Proteome of mouse skeletal muscle stem cells from young, old and geriatric animals

Muscle stem cells (satellite cells) are normally quiescent cells under the basal lamina of muscle fibres that activate to repair injured muscle, and their regenerative capacity declines with age. They were purified by fluorescence-activated cell sorting from mouse hindlimb muscles as alpha7-integrin-positive cells lacking CD11b, CD31, CD45 and Sca1. Sorting removed blood, immune, endothelial and interstitial progenitor cells. Sorted cells from young, old and geriatric mice were lysed directly and measured by label-free data-independent acquisition mass spectrometry.

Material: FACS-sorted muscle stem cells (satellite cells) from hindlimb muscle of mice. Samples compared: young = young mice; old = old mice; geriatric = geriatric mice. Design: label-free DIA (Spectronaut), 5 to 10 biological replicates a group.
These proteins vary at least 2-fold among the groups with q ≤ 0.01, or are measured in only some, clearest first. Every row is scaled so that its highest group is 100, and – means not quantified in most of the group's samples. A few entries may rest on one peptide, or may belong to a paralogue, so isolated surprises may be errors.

* Histone H1.5 (H1-5) [young = 100, old = 24, geriatric = 15]
* Receptor expression-enhancing protein 5 (Reep5) [young = 73, old = 100, geriatric = 3]
* Gamma-synuclein (Sncg) [young = 16, old = 52, geriatric = 100]
* Serine hydroxymethyltransferase, cytosolic (Shmt1) [young = 100, old = 34, geriatric = 26]
* Laminin subunit beta-1 (Lamb1) [young = 100, old = 41, geriatric = 29]
* Ferritin heavy chain (Fth1) [young = 29, old = 87, geriatric = 100]
* Xanthine dehydrogenase/oxidase (Xdh) [young = 30, old = 100, geriatric = 96]
* Transforming growth factor-beta-induced protein ig-h3 (Tgfbi) [young = 9, old = 45, geriatric = 100]
* Filamin-C (Flnc) [young = 100, old = 47, geriatric = 30]
* Angiotensin-converting enzyme (Ace) [young = 100, old = 26, geriatric = 29]
* PDZ and LIM domain protein 4 (Pdlim4) [young = 100, old = 50, geriatric = 33]
* Cell cycle exit and neuronal differentiation protein 1 (Cend1) [young = 20, old = 73, geriatric = 100]
* Golgi-associated plant pathogenesis-related protein 1 (Glipr2) [young = 100, old = 42, geriatric = 37]
* D-beta-hydroxybutyrate dehydrogenase, mitochondrial (Bdh1) [young = 27, old = 100, geriatric = 65]
* Methyl-CpG-binding protein 2 (Mecp2) [young = 21, old = 55, geriatric = 100]
* Collagen alpha-1(XII) chain (Col12a1) [young = 100, old = 24, geriatric = 19]
* Phosphoserine aminotransferase (Psat1) [young = 100, old = 47, geriatric = 29]
* Alcohol dehydrogenase 1 (Adh1) [young = 37, old = 100, geriatric = 85]
* Metalloproteinase inhibitor 3 (Timp3) [young = 14, old = 49, geriatric = 100]
* Ankyrin repeat and SAM domain-containing protein 1A (Anks1a) [young = 100, old = 44, geriatric = 23]
* Synaptic vesicle membrane protein VAT-1 homolog (Vat1) [young = 36, old = 80, geriatric = 100]
* Protein-glutamine gamma-glutamyltransferase 2 (Tgm2) [young = 38, old = 85, geriatric = 100]
* Disabled homolog 2 (Dab2) [young = 21, old = 66, geriatric = 100]
* Interferon-activable protein 205-B (Ifi205b) [young = 32, old = 61, geriatric = 100]
* Calponin-1 (Cnn1) [young = 26, old = 100, geriatric = 85]
* PRKC apoptosis WT1 regulator protein (Pawr) [young = 27, old = 72, geriatric = 100]
* Nuclear receptor-interacting protein 2 (Nrip2) [young = 19, old = 56, geriatric = 100]
* Aldehyde dehydrogenase, dimeric NADP-preferring (Aldh3a1) [young = 39, old = 100, geriatric = 83]
* General transcription factor IIE subunit 1 (Gtf2e1) [young = 100, old = 73, geriatric = 19]
* Leiomodin-1 (Lmod1) [young = 26, old = 60, geriatric = 100]
* Argininosuccinate synthase (Ass1) [young = 25, old = 77, geriatric = 100]
* Perilipin-3 (Plin3) [young = 100, old = 53, geriatric = 24]
* Beta-arrestin-2 (Arrb2) [young = 29, old = 100, geriatric = 42]
* Decorin (Dcn) [young = 34, old = 87, geriatric = 100]
* D-3-phosphoglycerate dehydrogenase (Phgdh) [young = 100, old = 41, geriatric = 37]
* Activator of 90 kDa heat shock protein ATPase homolog 1 (Ahsa1) [young = 100, old = 68, geriatric = 31]
* Elongation factor-like GTPase 1 (Efl1) [young = 25, old = 65, geriatric = 100]
* Nucleolar protein 9 (Nop9) [young = 32, old = 24, geriatric = 100]
* Myelin protein P0 (Mpz) [young = 23, old = 100, geriatric = 57]
* Ferritin light chain 1 (Ftl1) [young = 40, old = 100, geriatric = 93]
* Phosphatidylinositol 3,4,5-trisphosphate-dependent Rac exchanger 1 protein (Prex1) [young = 100, old = 32, geriatric = 73]
* Delta-sarcoglycan (Sgcd) [young = 100, old = 50, geriatric = 47]
* Collagen alpha-2(VI) chain (Col6a2) [young = 29, old = 100, geriatric = 55]
* Dystroglycan 1 (Dag1) [young = 100, old = 48, geriatric = 43]
* Calcitonin receptor (Calcr) [young = 100, old = 48, geriatric = 45]
* Protein disulfide-isomerase A6 (Pdia6) [young = 100, old = 64, geriatric = 30]
* SUN domain-containing protein 2 (Sun2) [young = 48, old = 75, geriatric = 100]
* Thy-1 membrane glycoprotein (Thy1) [young = 100, old = 37, geriatric = 27]
* Laminin subunit alpha-2 (Lama2) [young = 100, old = 52, geriatric = 49]
* Brain acid soluble protein 1 (Basp1) [young = 29, old = 61, geriatric = 100]
* Palmitoyltransferase ZDHHC17 (Zdhhc17) [young = 100, old = 41, geriatric = 34]
* Annexin A3 (Anxa3) [young = 33, old = 65, geriatric = 100]
* Glutathione peroxidase 7 (Gpx7) [young = 100, old = 59, geriatric = 41]
* Collagen alpha-1(I) chain (Col1a1) [young = 31, old = 83, geriatric = 100]
* Mammalian ependymin-related protein 1 (Epdr1) [young = 100, old = 58, geriatric = 38]
* Collagen alpha-2(I) chain (Col1a2) [young = 28, old = 89, geriatric = 100]
* Alpha-crystallin B chain (Cryab) [young = 37, old = 100, geriatric = 62]
* Cdc42 effector protein 1 (Cdc42ep1) [young = 100, old = 59, geriatric = 32]
* Cathepsin D (Ctsd) [young = 34, old = 65, geriatric = 100]
* Myelin proteolipid protein (Plp1) [young = 29, old = 68, geriatric = 100]
* Coiled-coil domain-containing protein 8 homolog (Ccdc8) [young = 100, old = 43, geriatric = 43]
* Creatine kinase S-type, mitochondrial (Ckmt2) [young = 41, old = 92, geriatric = 100]
* Syncoilin (Sync) [young = 100, old = 41, geriatric = 36]
* Alpha-sarcoglycan (Sgca) [young = 100, old = 54, geriatric = 43]
* 26S proteasome regulatory subunit 7 (Psmc2) [young = 100, old = 58, geriatric = 50]
* Sushi domain-containing protein 2 (Susd2) [young = 41, old = 100, geriatric = 89]
* Histone H1.0 (H1-0) [young = 41, old = 100, geriatric = 81]
* Dihydropyrimidinase-related protein 3 (Dpysl3) [young = 44, old = 100, geriatric = 80]
* Laminin subunit alpha-5 (Lama5) [young = 45, old = 90, geriatric = 100]
* Fibroblast growth factor 2 (Fgf2) [young = 47, old = 100, geriatric = 91]
* Oligosaccharyltransferase complex subunit OSTC (Ostc) [young = 79, old = 100, geriatric = 34]
* N(4)-(beta-N-acetylglucosaminyl)-L-asparaginase (Aga) [young = 100, old = 68, geriatric = 37]
* Core histone macro-H2A.2 (Macroh2a2) [young = 41, old = 73, geriatric = 100]
* Axin interactor, dorsalization-associated protein (Aida) [young = 100, old = 55, geriatric = 41]
* Sodium channel regulatory subunit beta-1 (Scn1b) [young = 100, old = 38, geriatric = 48]
* Polypyrimidine tract-binding protein 2 (Ptbp2) [young = 100, old = 63, geriatric = 39]
* Fascin (Fscn1) [young = 100, old = 41, geriatric = 41]
* Beta-sarcoglycan (Sgcb) [young = 100, old = 54, geriatric = 50]
* Succinate-semialdehyde dehydrogenase, mitochondrial (Aldh5a1) [young = 45, old = 100, geriatric = 69]
* Profilin-2 (Pfn2) [young = 100, old = 49, geriatric = 41]
* Cell surface glycoprotein MUC18 (Mcam) [young = 43, old = 65, geriatric = 100]
* Protein Niban 2 (Niban2) [young = 41, old = 88, geriatric = 100]
* Mitochondrial fission factor (Mff) [young = 100, old = 53, geriatric = 39]
* Synaptopodin-2 (Synpo2) [young = 45, old = 84, geriatric = 100]
* Fibrillin-1 (Fbn1) [young = 44, old = 100, geriatric = 99]
* Myosin phosphatase Rho-interacting protein (Mprip) [young = 43, old = 60, geriatric = 100]
* All-trans-retinol dehydrogenase [NAD(+)] ADH7 (Adh7) [young = 100, old = 43, geriatric = 68]
* cGMP-dependent protein kinase 1 (Prkg1) [young = 47, old = 68, geriatric = 100]
* RAC-beta serine/threonine-protein kinase (Akt2) [young = 100, old = 68, geriatric = 50]
* Sarcospan (Sspn) [young = 100, old = 65, geriatric = 42]
* Protein NDRG2 (Ndrg2) [young = 42, old = 71, geriatric = 100]
* Synaptic vesicle membrane protein VAT-1 homolog-like (Vat1l) [young = 42, old = 69, geriatric = 100]
* LIM and cysteine-rich domains protein 1 (Lmcd1) [young = 45, old = 78, geriatric = 100]
* SH3 domain-containing protein 19 (Sh3d19) [young = 100, old = 47, geriatric = 46]
* Methylated-DNA--protein-cysteine methyltransferase (Mgmt) [young = 49, old = 84, geriatric = 100]
* DNA replication complex GINS protein SLD5 (Gins4) [young = 43, old = 70, geriatric = 100]
* Unconventional myosin-Ib (Myo1b) [young = 48, old = 62, geriatric = 100]
* Sarcolemmal membrane-associated protein (Slmap) [young = 47, old = 88, geriatric = 100]
* Glutamate--cysteine ligase catalytic subunit (Gclc) [young = 49, old = 77, geriatric = 100]
* Phosphatidate cytidylyltransferase 2 (Cds2) [young = 48, old = 90, geriatric = 100]
* Creatine kinase B-type (Ckb) [young = 49, old = 69, geriatric = 100]
* Protein Niban 1 (Niban1) [young = 50, old = 62, geriatric = 100]

Proteins highest in young cells include basement-membrane and matrix components such as laminin beta-1 and collagen XII, along with the serine-synthesis enzyme PSAT1 and the serine–glycine enzyme SHMT1. Ferritin heavy and light chains, TGFBI, TIMP3, transglutaminase 2 and DAB2 are higher in old and geriatric cells than in young cells.